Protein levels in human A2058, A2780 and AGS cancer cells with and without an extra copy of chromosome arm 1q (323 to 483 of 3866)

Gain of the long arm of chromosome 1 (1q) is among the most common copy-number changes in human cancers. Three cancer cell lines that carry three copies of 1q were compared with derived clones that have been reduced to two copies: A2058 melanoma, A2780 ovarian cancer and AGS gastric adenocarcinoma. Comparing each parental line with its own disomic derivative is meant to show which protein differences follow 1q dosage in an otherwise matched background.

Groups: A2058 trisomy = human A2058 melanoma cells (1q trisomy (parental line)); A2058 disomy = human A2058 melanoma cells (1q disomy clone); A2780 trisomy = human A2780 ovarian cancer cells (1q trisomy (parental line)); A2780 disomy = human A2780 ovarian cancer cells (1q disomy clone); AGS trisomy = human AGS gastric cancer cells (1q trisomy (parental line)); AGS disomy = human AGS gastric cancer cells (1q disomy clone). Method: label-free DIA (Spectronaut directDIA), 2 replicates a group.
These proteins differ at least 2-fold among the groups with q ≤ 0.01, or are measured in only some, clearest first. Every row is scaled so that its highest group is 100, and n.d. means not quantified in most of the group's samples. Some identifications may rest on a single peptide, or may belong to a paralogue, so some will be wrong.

- IFIT5 — A2058 trisomy = 33, A2058 disomy = 62, A2780 trisomy = 34, A2780 disomy = 100, AGS trisomy = 11, AGS disomy = 16
- MLLT11 — A2058 trisomy = 62, A2058 disomy = 54, A2780 trisomy = 100, A2780 disomy = 53, AGS trisomy = 3, AGS disomy = n.d.
- HOXB6 — A2058 trisomy = 6, A2058 disomy = n.d., A2780 trisomy = 100, A2780 disomy = 21, AGS trisomy = 3, AGS disomy = n.d.
- SDSL — A2058 trisomy = 10, A2058 disomy = 23, A2780 trisomy = 46, A2780 disomy = 100, AGS trisomy = 17, AGS disomy = 15
- PDK1 — A2058 trisomy = 45, A2058 disomy = 43, A2780 trisomy = 99, A2780 disomy = 100, AGS trisomy = 11, AGS disomy = 13
- KIF13B — A2058 trisomy = 100, A2058 disomy = 84, A2780 trisomy = 13, A2780 disomy = 43, AGS trisomy = 92, AGS disomy = 81
- PDP1 — A2058 trisomy = 89, A2058 disomy = 100, A2780 trisomy = 13, A2780 disomy = 15, AGS trisomy = 31, AGS disomy = 32
- CNRIP1 — A2058 trisomy = 100, A2058 disomy = 76, A2780 trisomy = 86, A2780 disomy = 65, AGS trisomy = 12, AGS disomy = 20
- OSMR — A2058 trisomy = 30, A2058 disomy = 100, A2780 trisomy = 6, A2780 disomy = n.d., AGS trisomy = 23, AGS disomy = 19
- SEMA3B — A2058 trisomy = 32, A2058 disomy = 20, A2780 trisomy = 31, A2780 disomy = 10, AGS trisomy = 69, AGS disomy = 100
- CA11 — A2058 trisomy = n.d., A2058 disomy = n.d., A2780 trisomy = 65, A2780 disomy = 100, AGS trisomy = 6, AGS disomy = 9
- TNFRSF10A — A2058 trisomy = 7, A2058 disomy = 100, A2780 trisomy = n.d., A2780 disomy = 18, AGS trisomy = 38, AGS disomy = 58
- TDRD7 — A2058 trisomy = 54, A2058 disomy = 33, A2780 trisomy = 6, A2780 disomy = 23, AGS trisomy = 83, AGS disomy = 100
- TXNDC16 — A2058 trisomy = 23, A2058 disomy = 6, A2780 trisomy = 100, A2780 disomy = 51, AGS trisomy = 63, AGS disomy = 76
- NT5DC2 — A2058 trisomy = 80, A2058 disomy = 61, A2780 trisomy = 96, A2780 disomy = 100, AGS trisomy = 17, AGS disomy = 14
- FLNA — A2058 trisomy = 40, A2058 disomy = 53, A2780 trisomy = 19, A2780 disomy = 16, AGS trisomy = 100, AGS disomy = 100
- ACOT9 — A2058 trisomy = 21, A2058 disomy = 24, A2780 trisomy = 17, A2780 disomy = 17, AGS trisomy = 100, AGS disomy = 91
- TFRC — A2058 trisomy = 47, A2058 disomy = 100, A2780 trisomy = 41, A2780 disomy = 38, AGS trisomy = 16, AGS disomy = 22
- CES2 — A2058 trisomy = 4, A2058 disomy = 14, A2780 trisomy = 5, A2780 disomy = 10, AGS trisomy = 29, AGS disomy = 100
- MYO1D — A2058 trisomy = 12, A2058 disomy = 8, A2780 trisomy = 19, A2780 disomy = 12, AGS trisomy = 100, AGS disomy = 79
- SLC20A1 — A2058 trisomy = 27, A2058 disomy = 100, A2780 trisomy = 40, A2780 disomy = 27, AGS trisomy = 12, AGS disomy = 13
- SLC1A3 — A2058 trisomy = n.d., A2058 disomy = 7, A2780 trisomy = 8, A2780 disomy = n.d., AGS trisomy = 59, AGS disomy = 100
- ZBED1 — A2058 trisomy = 64, A2058 disomy = 8, A2780 trisomy = 100, A2780 disomy = 72, AGS trisomy = 87, AGS disomy = 17
- GSN — A2058 trisomy = 42, A2058 disomy = 51, A2780 trisomy = 15, A2780 disomy = 21, AGS trisomy = 77, AGS disomy = 100
- ARHGAP18 — A2058 trisomy = 68, A2058 disomy = 97, A2780 trisomy = 4, A2780 disomy = 3, AGS trisomy = 100, AGS disomy = 37
- IL1RAP — A2058 trisomy = 100, A2058 disomy = 67, A2780 trisomy = 11, A2780 disomy = 7, AGS trisomy = 32, AGS disomy = 25
- FAH — A2058 trisomy = 82, A2058 disomy = 100, A2780 trisomy = 44, A2780 disomy = 63, AGS trisomy = 25, AGS disomy = 17
- CHCHD10 — A2058 trisomy = 22, A2058 disomy = 34, A2780 trisomy = 89, A2780 disomy = 100, AGS trisomy = 13, AGS disomy = 12
- CNTN1 — A2058 trisomy = 100, A2058 disomy = 47, A2780 trisomy = n.d., A2780 disomy = 5, AGS trisomy = n.d., AGS disomy = n.d.
- IQGAP1 — A2058 trisomy = 38, A2058 disomy = 42, A2780 trisomy = 15, A2780 disomy = 19, AGS trisomy = 90, AGS disomy = 100
- SMAD3 — A2058 trisomy = 35, A2058 disomy = 100, A2780 trisomy = 23, A2780 disomy = 12, AGS trisomy = 64, AGS disomy = 67
- FAM169A — A2058 trisomy = 8, A2058 disomy = 12, A2780 trisomy = 47, A2780 disomy = 54, AGS trisomy = 85, AGS disomy = 100
- FLYWCH2 — A2058 trisomy = 29, A2058 disomy = 17, A2780 trisomy = 100, A2780 disomy = 92, AGS trisomy = 33, AGS disomy = 32
- IAH1 — A2058 trisomy = 43, A2058 disomy = 26, A2780 trisomy = 6, A2780 disomy = 15, AGS trisomy = 100, AGS disomy = 85
- SOX10 — A2058 trisomy = 100, A2058 disomy = 44, A2780 trisomy = n.d., A2780 disomy = 5, AGS trisomy = n.d., AGS disomy = n.d.
- GLCE — A2058 trisomy = 100, A2058 disomy = 94, A2780 trisomy = 14, A2780 disomy = 24, AGS trisomy = 36, AGS disomy = 39
- HMGCR — A2058 trisomy = 22, A2058 disomy = 11, A2780 trisomy = 19, A2780 disomy = 18, AGS trisomy = 47, AGS disomy = 100
- LRRN2 — A2058 trisomy = 4, A2058 disomy = 100, A2780 trisomy = 6, A2780 disomy = 11, AGS trisomy = 25, AGS disomy = 31
- TAP2 — A2058 trisomy = 42, A2058 disomy = 76, A2780 trisomy = 14, A2780 disomy = 29, AGS trisomy = 69, AGS disomy = 100
- CTSZ — A2058 trisomy = 78, A2058 disomy = 47, A2780 trisomy = 29, A2780 disomy = 16, AGS trisomy = 85, AGS disomy = 100
- PPIC — A2058 trisomy = 74, A2058 disomy = 100, A2780 trisomy = 11, A2780 disomy = 7, AGS trisomy = n.d., AGS disomy = n.d.
- PLAUR — A2058 trisomy = 27, A2058 disomy = 100, A2780 trisomy = 7, A2780 disomy = 14, AGS trisomy = 26, AGS disomy = 77
- PLP2 — A2058 trisomy = 42, A2058 disomy = 76, A2780 trisomy = 23, A2780 disomy = 15, AGS trisomy = 100, AGS disomy = 86
- THBS4 — A2058 trisomy = 100, A2058 disomy = 3, A2780 trisomy = n.d., A2780 disomy = 4, AGS trisomy = 5, AGS disomy = 3
- KLF4 — A2058 trisomy = n.d., A2058 disomy = 4, A2780 trisomy = n.d., A2780 disomy = n.d., AGS trisomy = 65, AGS disomy = 100
- SORBS2 — A2058 trisomy = 83, A2058 disomy = 100, A2780 trisomy = n.d., A2780 disomy = 8, AGS trisomy = 32, AGS disomy = 11
- SQLE — A2058 trisomy = 12, A2058 disomy = 9, A2780 trisomy = 15, A2780 disomy = 10, AGS trisomy = 45, AGS disomy = 100
- MRC2 — A2058 trisomy = 20, A2058 disomy = 50, A2780 trisomy = 36, A2780 disomy = 30, AGS trisomy = 7, AGS disomy = 100
- SULT1A1 — A2058 trisomy = 36, A2058 disomy = 100, A2780 trisomy = 9, A2780 disomy = 19, AGS trisomy = 13, AGS disomy = 23
- TUBB2A — A2058 trisomy = 62, A2058 disomy = 37, A2780 trisomy = 12, A2780 disomy = 25, AGS trisomy = 85, AGS disomy = 100
- FBLIM1 — A2058 trisomy = 49, A2058 disomy = 100, A2780 trisomy = 14, A2780 disomy = 13, AGS trisomy = 80, AGS disomy = 88
- AP1S3 — A2058 trisomy = 12, A2058 disomy = 9, A2780 trisomy = 11, A2780 disomy = 15, AGS trisomy = 100, AGS disomy = 65
- RFX5 — A2058 trisomy = 57, A2058 disomy = 32, A2780 trisomy = 100, A2780 disomy = 56, AGS trisomy = 16, AGS disomy = 10
- PILRB — A2058 trisomy = 41, A2058 disomy = 11, A2780 trisomy = 100, A2780 disomy = 96, AGS trisomy = 62, AGS disomy = 45
- MLH1 — A2058 trisomy = 100, A2058 disomy = 86, A2780 trisomy = 13, A2780 disomy = n.d., AGS trisomy = 66, AGS disomy = 68
- SIX4 — A2058 trisomy = 10, A2058 disomy = 19, A2780 trisomy = 88, A2780 disomy = 100, AGS trisomy = 3, AGS disomy = n.d.
- TRIM16 — A2058 trisomy = 24, A2058 disomy = 43, A2780 trisomy = 8, A2780 disomy = 3, AGS trisomy = 86, AGS disomy = 100
- CLTB — A2058 trisomy = 19, A2058 disomy = 20, A2780 trisomy = 21, A2780 disomy = 24, AGS trisomy = 86, AGS disomy = 100
- MID1 — A2058 trisomy = 17, A2058 disomy = 22, A2780 trisomy = 72, A2780 disomy = 100, AGS trisomy = 17, AGS disomy = 16
- LIN28B — A2058 trisomy = 7, A2058 disomy = 4, A2780 trisomy = 100, A2780 disomy = 80, AGS trisomy = n.d., AGS disomy = n.d.
- EPS8L2 — A2058 trisomy = 66, A2058 disomy = 1, A2780 trisomy = 1, A2780 disomy = 1, AGS trisomy = 80, AGS disomy = 100
- BBC3 — A2058 trisomy = 4, A2058 disomy = n.d., A2780 trisomy = 12, A2780 disomy = 7, AGS trisomy = 79, AGS disomy = 100
- PYGM — A2058 trisomy = 100, A2058 disomy = 54, A2780 trisomy = 11, A2780 disomy = 22, AGS trisomy = 17, AGS disomy = 39
- MPP2 — A2058 trisomy = 30, A2058 disomy = 18, A2780 trisomy = 100, A2780 disomy = 76, AGS trisomy = 11, AGS disomy = 11
- NHSL3 — A2058 trisomy = 29, A2058 disomy = 20, A2780 trisomy = 10, A2780 disomy = 13, AGS trisomy = 100, AGS disomy = 91
- MYO6 — A2058 trisomy = 20, A2058 disomy = 23, A2780 trisomy = 10, A2780 disomy = 16, AGS trisomy = 94, AGS disomy = 100
- CRYZ — A2058 trisomy = 19, A2058 disomy = 21, A2780 trisomy = 35, A2780 disomy = 30, AGS trisomy = 93, AGS disomy = 100
- PARP4 — A2058 trisomy = 43, A2058 disomy = 70, A2780 trisomy = 16, A2780 disomy = 28, AGS trisomy = 100, AGS disomy = 87
- H1-1 — A2058 trisomy = 11, A2058 disomy = 15, A2780 trisomy = 93, A2780 disomy = 100, AGS trisomy = 83, AGS disomy = 79
- SPINT2 — A2058 trisomy = 7, A2058 disomy = n.d., A2780 trisomy = 2, A2780 disomy = 2, AGS trisomy = 61, AGS disomy = 100
- NAB2 — A2058 trisomy = 43, A2058 disomy = 31, A2780 trisomy = 89, A2780 disomy = 100, AGS trisomy = 21, AGS disomy = 19
- PLSCR1 — A2058 trisomy = 100, A2058 disomy = 94, A2780 trisomy = 12, A2780 disomy = 27, AGS trisomy = 60, AGS disomy = 66
- PARP9 — A2058 trisomy = 20, A2058 disomy = 25, A2780 trisomy = 13, A2780 disomy = 14, AGS trisomy = 100, AGS disomy = 80
- ITPRIP — A2058 trisomy = 26, A2058 disomy = 100, A2780 trisomy = 13, A2780 disomy = 7, AGS trisomy = 7, AGS disomy = 10
- SLC1A4 — A2058 trisomy = 100, A2058 disomy = 36, A2780 trisomy = 42, A2780 disomy = 25, AGS trisomy = 18, AGS disomy = 15
- HEBP2 — A2058 trisomy = 25, A2058 disomy = 40, A2780 trisomy = 19, A2780 disomy = 17, AGS trisomy = 89, AGS disomy = 100
- MSX2 — A2058 trisomy = 15, A2058 disomy = 100, A2780 trisomy = 4, A2780 disomy = n.d., AGS trisomy = 30, AGS disomy = 40
- SORT1 — A2058 trisomy = 85, A2058 disomy = 17, A2780 trisomy = 31, A2780 disomy = 50, AGS trisomy = 75, AGS disomy = 100
- EPHA2 — A2058 trisomy = 19, A2058 disomy = 75, A2780 trisomy = 16, A2780 disomy = 21, AGS trisomy = 81, AGS disomy = 100
- PRNP — A2058 trisomy = 49, A2058 disomy = 100, A2780 trisomy = 20, A2780 disomy = 26, AGS trisomy = 11, AGS disomy = 17
- GPAT3 — A2058 trisomy = 34, A2058 disomy = 100, A2780 trisomy = 9, A2780 disomy = 14, AGS trisomy = 23, AGS disomy = 41
- RTL8A — A2058 trisomy = 100, A2058 disomy = 79, A2780 trisomy = 39, A2780 disomy = 65, AGS trisomy = 16, AGS disomy = 15
- EHD1 — A2058 trisomy = 37, A2058 disomy = 53, A2780 trisomy = 18, A2780 disomy = 17, AGS trisomy = 82, AGS disomy = 100
- PBXIP1 — A2058 trisomy = 28, A2058 disomy = 31, A2780 trisomy = 20, A2780 disomy = 11, AGS trisomy = 100, AGS disomy = 89
- SLC30A1 — A2058 trisomy = 62, A2058 disomy = 100, A2780 trisomy = 26, A2780 disomy = 13, AGS trisomy = 48, AGS disomy = 43
- ACACA — A2058 trisomy = 56, A2058 disomy = 19, A2780 trisomy = 96, A2780 disomy = 100, AGS trisomy = 52, AGS disomy = 47
- EXTL2 — A2058 trisomy = 56, A2058 disomy = 100, A2780 trisomy = 89, A2780 disomy = 95, AGS trisomy = 11, AGS disomy = 12
- PSTPIP2 — A2058 trisomy = 13, A2058 disomy = 21, A2780 trisomy = 26, A2780 disomy = 38, AGS trisomy = 62, AGS disomy = 100
- CEP170 — A2058 trisomy = 100, A2058 disomy = 55, A2780 trisomy = 56, A2780 disomy = 39, AGS trisomy = 72, AGS disomy = 17
- PCBD1 — A2058 trisomy = 17, A2058 disomy = 14, A2780 trisomy = 52, A2780 disomy = 62, AGS trisomy = 100, AGS disomy = 88
- LENG9 — A2058 trisomy = 10, A2058 disomy = 6, A2780 trisomy = 26, A2780 disomy = 26, AGS trisomy = 100, AGS disomy = 61
- ID3 — A2058 trisomy = 18, A2058 disomy = 12, A2780 trisomy = 100, A2780 disomy = 99, AGS trisomy = 14, AGS disomy = 7
- ERBB3 — A2058 trisomy = 4, A2058 disomy = 100, A2780 trisomy = n.d., A2780 disomy = n.d., AGS trisomy = n.d., AGS disomy = n.d.
- SORD — A2058 trisomy = 22, A2058 disomy = 15, A2780 trisomy = 33, A2780 disomy = 37, AGS trisomy = 100, AGS disomy = 77
- EPCAM — A2058 trisomy = n.d., A2058 disomy = 6, A2780 trisomy = n.d., A2780 disomy = n.d., AGS trisomy = 69, AGS disomy = 100
- ACSL1 — A2058 trisomy = 100, A2058 disomy = 45, A2780 trisomy = 29, A2780 disomy = 15, AGS trisomy = 38, AGS disomy = 76
- SLCO4A1 — A2058 trisomy = 36, A2058 disomy = 100, A2780 trisomy = 8, A2780 disomy = 14, AGS trisomy = 31, AGS disomy = 37
- ANXA9 — A2058 trisomy = 42, A2058 disomy = 23, A2780 trisomy = 10, A2780 disomy = 11, AGS trisomy = 74, AGS disomy = 100
- LAMB2 — A2058 trisomy = 17, A2058 disomy = 18, A2780 trisomy = 70, A2780 disomy = 100, AGS trisomy = 53, AGS disomy = 70
- G6PD — A2058 trisomy = 58, A2058 disomy = 100, A2780 trisomy = 19, A2780 disomy = 20, AGS trisomy = 50, AGS disomy = 47
- BAX — A2058 trisomy = 18, A2058 disomy = 16, A2780 trisomy = 31, A2780 disomy = 46, AGS trisomy = 100, AGS disomy = 89
- IFIT2 — A2058 trisomy = 3, A2058 disomy = 18, A2780 trisomy = 2, A2780 disomy = 7, AGS trisomy = 25, AGS disomy = 100
- SEC23B — A2058 trisomy = 85, A2058 disomy = 85, A2780 trisomy = 19, A2780 disomy = 24, AGS trisomy = 89, AGS disomy = 100
- BLVRA — A2058 trisomy = 56, A2058 disomy = 51, A2780 trisomy = 19, A2780 disomy = 30, AGS trisomy = 100, AGS disomy = 89
- CAMSAP3 — A2058 trisomy = 7, A2058 disomy = n.d., A2780 trisomy = n.d., A2780 disomy = n.d., AGS trisomy = 100, AGS disomy = 92
- IL6ST — A2058 trisomy = 34, A2058 disomy = 100, A2780 trisomy = 20, A2780 disomy = 21, AGS trisomy = 12, AGS disomy = 21
- FAM135A — A2058 trisomy = n.d., A2058 disomy = 8, A2780 trisomy = 18, A2780 disomy = 15, AGS trisomy = 100, AGS disomy = 80
- SERPINB2 — A2058 trisomy = 7, A2058 disomy = 100, A2780 trisomy = n.d., A2780 disomy = 35, AGS trisomy = 49, AGS disomy = 46
- GPHN — A2058 trisomy = 100, A2058 disomy = 84, A2780 trisomy = 94, A2780 disomy = 79, AGS trisomy = 16, AGS disomy = 18
- IFI16 — A2058 trisomy = 100, A2058 disomy = 76, A2780 trisomy = 4, A2780 disomy = 7, AGS trisomy = 7, AGS disomy = 5
- S100B — A2058 trisomy = 100, A2058 disomy = 40, A2780 trisomy = n.d., A2780 disomy = 2, AGS trisomy = 30, AGS disomy = n.d.
- TEP1 — A2058 trisomy = 14, A2058 disomy = 27, A2780 trisomy = 9, A2780 disomy = 16, AGS trisomy = 69, AGS disomy = 100
- ZNRF2 — A2058 trisomy = 100, A2058 disomy = 80, A2780 trisomy = 16, A2780 disomy = 36, AGS trisomy = 99, AGS disomy = 95
- CD2AP — A2058 trisomy = 26, A2058 disomy = 29, A2780 trisomy = 17, A2780 disomy = 18, AGS trisomy = 100, AGS disomy = 89
- PDLIM2 — A2058 trisomy = 39, A2058 disomy = 43, A2780 trisomy = 18, A2780 disomy = 19, AGS trisomy = 67, AGS disomy = 100
- RTKN — A2058 trisomy = 21, A2058 disomy = 16, A2780 trisomy = 70, A2780 disomy = 75, AGS trisomy = 100, AGS disomy = 96
- C1orf198 — A2058 trisomy = 43, A2058 disomy = 18, A2780 trisomy = 59, A2780 disomy = 29, AGS trisomy = 100, AGS disomy = 79
- FAM120C — A2058 trisomy = 100, A2058 disomy = 99, A2780 trisomy = 33, A2780 disomy = 27, AGS trisomy = 17, AGS disomy = 12
- FMNL1 — A2058 trisomy = 13, A2058 disomy = 100, A2780 trisomy = 1, A2780 disomy = 3, AGS trisomy = n.d., AGS disomy = n.d.
- COX10 — A2058 trisomy = n.d., A2058 disomy = n.d., A2780 trisomy = 100, A2780 disomy = 93, AGS trisomy = 9, AGS disomy = 5
- ACYP2 — A2058 trisomy = 17, A2058 disomy = 18, A2780 trisomy = 69, A2780 disomy = 100, AGS trisomy = 28, AGS disomy = 21
- HMGN5 — A2058 trisomy = 28, A2058 disomy = 17, A2780 trisomy = 100, A2780 disomy = 20, AGS trisomy = 9, AGS disomy = 13
- SEPTIN3 — A2058 trisomy = 100, A2058 disomy = 53, A2780 trisomy = 16, A2780 disomy = 11, AGS trisomy = n.d., AGS disomy = n.d.
- TAPBP — A2058 trisomy = 55, A2058 disomy = 100, A2780 trisomy = 12, A2780 disomy = 13, AGS trisomy = 57, AGS disomy = 94
- POU3F2 — A2058 trisomy = 100, A2058 disomy = 52, A2780 trisomy = 5, A2780 disomy = n.d., AGS trisomy = n.d., AGS disomy = 16
- ALDH1A2 — A2058 trisomy = 24, A2058 disomy = 15, A2780 trisomy = 73, A2780 disomy = 74, AGS trisomy = 86, AGS disomy = 100
- TMT1B — A2058 trisomy = 8, A2058 disomy = n.d., A2780 trisomy = 11, A2780 disomy = 100, AGS trisomy = 17, AGS disomy = 22
- REXO2 — A2058 trisomy = 72, A2058 disomy = 62, A2780 trisomy = 18, A2780 disomy = 19, AGS trisomy = 74, AGS disomy = 100
- AJUBA — A2058 trisomy = 9, A2058 disomy = 38, A2780 trisomy = 30, A2780 disomy = 27, AGS trisomy = 65, AGS disomy = 100
- TFAP4 — A2058 trisomy = 60, A2058 disomy = 64, A2780 trisomy = 100, A2780 disomy = 83, AGS trisomy = 33, AGS disomy = 12
- PIR — A2058 trisomy = 100, A2058 disomy = 50, A2780 trisomy = 36, A2780 disomy = 34, AGS trisomy = 12, AGS disomy = 11
- TTYH3 — A2058 trisomy = 100, A2058 disomy = 89, A2780 trisomy = 17, A2780 disomy = 24, AGS trisomy = 29, AGS disomy = 36
- STX3 — A2058 trisomy = 53, A2058 disomy = 33, A2780 trisomy = 13, A2780 disomy = 14, AGS trisomy = 76, AGS disomy = 100
- BAIAP2 — A2058 trisomy = 20, A2058 disomy = 21, A2780 trisomy = 48, A2780 disomy = 39, AGS trisomy = 79, AGS disomy = 100
- PITRM1 — A2058 trisomy = 21, A2058 disomy = 21, A2780 trisomy = 24, A2780 disomy = 35, AGS trisomy = 100, AGS disomy = 92
- OSGEPL1 — A2058 trisomy = 87, A2058 disomy = 100, A2780 trisomy = 93, A2780 disomy = 88, AGS trisomy = 20, AGS disomy = 16
- TRPM4 — A2058 trisomy = 13, A2058 disomy = 15, A2780 trisomy = 35, A2780 disomy = 33, AGS trisomy = 98, AGS disomy = 100
- MFGE8 — A2058 trisomy = 35, A2058 disomy = 46, A2780 trisomy = 18, A2780 disomy = 23, AGS trisomy = 69, AGS disomy = 100
- ZYX — A2058 trisomy = 37, A2058 disomy = 72, A2780 trisomy = 20, A2780 disomy = 23, AGS trisomy = 82, AGS disomy = 100
- PPP1R18 — A2058 trisomy = 66, A2058 disomy = 100, A2780 trisomy = 23, A2780 disomy = 19, AGS trisomy = 23, AGS disomy = 29
- PPFIA3 — A2058 trisomy = 14, A2058 disomy = 12, A2780 trisomy = 59, A2780 disomy = 100, AGS trisomy = 36, AGS disomy = 36
- BMPR2 — A2058 trisomy = 18, A2058 disomy = 16, A2780 trisomy = 22, A2780 disomy = 20, AGS trisomy = 100, AGS disomy = 45
- CTSH — A2058 trisomy = 21, A2058 disomy = 7, A2780 trisomy = n.d., A2780 disomy = n.d., AGS trisomy = 81, AGS disomy = 100
- DHRS11 — A2058 trisomy = 93, A2058 disomy = 34, A2780 trisomy = 79, A2780 disomy = 100, AGS trisomy = 14, AGS disomy = 13
- ESRP2 — A2058 trisomy = 18, A2058 disomy = 21, A2780 trisomy = 28, A2780 disomy = 24, AGS trisomy = 95, AGS disomy = 100
- COASY — A2058 trisomy = 93, A2058 disomy = 100, A2780 trisomy = 21, A2780 disomy = 21, AGS trisomy = 50, AGS disomy = 49
- PPP2R5A — A2058 trisomy = 25, A2058 disomy = 15, A2780 trisomy = 59, A2780 disomy = 44, AGS trisomy = 100, AGS disomy = 59
- TM2D1 — A2058 trisomy = 52, A2058 disomy = 15, A2780 trisomy = 100, A2780 disomy = 73, AGS trisomy = 16, AGS disomy = 6
- TMEM123 — A2058 trisomy = 26, A2058 disomy = 24, A2780 trisomy = 18, A2780 disomy = 23, AGS trisomy = 53, AGS disomy = 100
- FAHD2A — A2058 trisomy = 100, A2058 disomy = 72, A2780 trisomy = 35, A2780 disomy = 53, AGS trisomy = 19, AGS disomy = 33
- IGF2BP3 — A2058 trisomy = 56, A2058 disomy = 49, A2780 trisomy = 77, A2780 disomy = 100, AGS trisomy = 11, AGS disomy = 14
- NNMT — A2058 trisomy = 40, A2058 disomy = 100, A2780 trisomy = 19, A2780 disomy = 18, AGS trisomy = 8, AGS disomy = 10
- AASS — A2058 trisomy = 51, A2058 disomy = 30, A2780 trisomy = 32, A2780 disomy = 29, AGS trisomy = 7, AGS disomy = 100
- RAB12 — A2058 trisomy = 82, A2058 disomy = 100, A2780 trisomy = 53, A2780 disomy = 64, AGS trisomy = 22, AGS disomy = 18
- ITGB5 — A2058 trisomy = 51, A2058 disomy = 59, A2780 trisomy = 20, A2780 disomy = 15, AGS trisomy = 69, AGS disomy = 100
- WDR45B — A2058 trisomy = 18, A2058 disomy = 15, A2780 trisomy = 73, A2780 disomy = 100, AGS trisomy = 47, AGS disomy = 47
- SCAMP3 — A2058 trisomy = 100, A2058 disomy = 82, A2780 trisomy = 47, A2780 disomy = 32, AGS trisomy = 33, AGS disomy = 19
- PTGS2 — A2058 trisomy = 3, A2058 disomy = 100, A2780 trisomy = 8, A2780 disomy = 3, AGS trisomy = 5, AGS disomy = 29
- PLS1 — A2058 trisomy = 27, A2058 disomy = 21, A2780 trisomy = 25, A2780 disomy = 36, AGS trisomy = 100, AGS disomy = 66
- KCTD12 — A2058 trisomy = 51, A2058 disomy = 100, A2780 trisomy = 5, A2780 disomy = 18, AGS trisomy = 4, AGS disomy = 9
- ARF1 — A2058 trisomy = 95, A2058 disomy = 100, A2780 trisomy = 10, A2780 disomy = 10, AGS trisomy = 24, AGS disomy = 15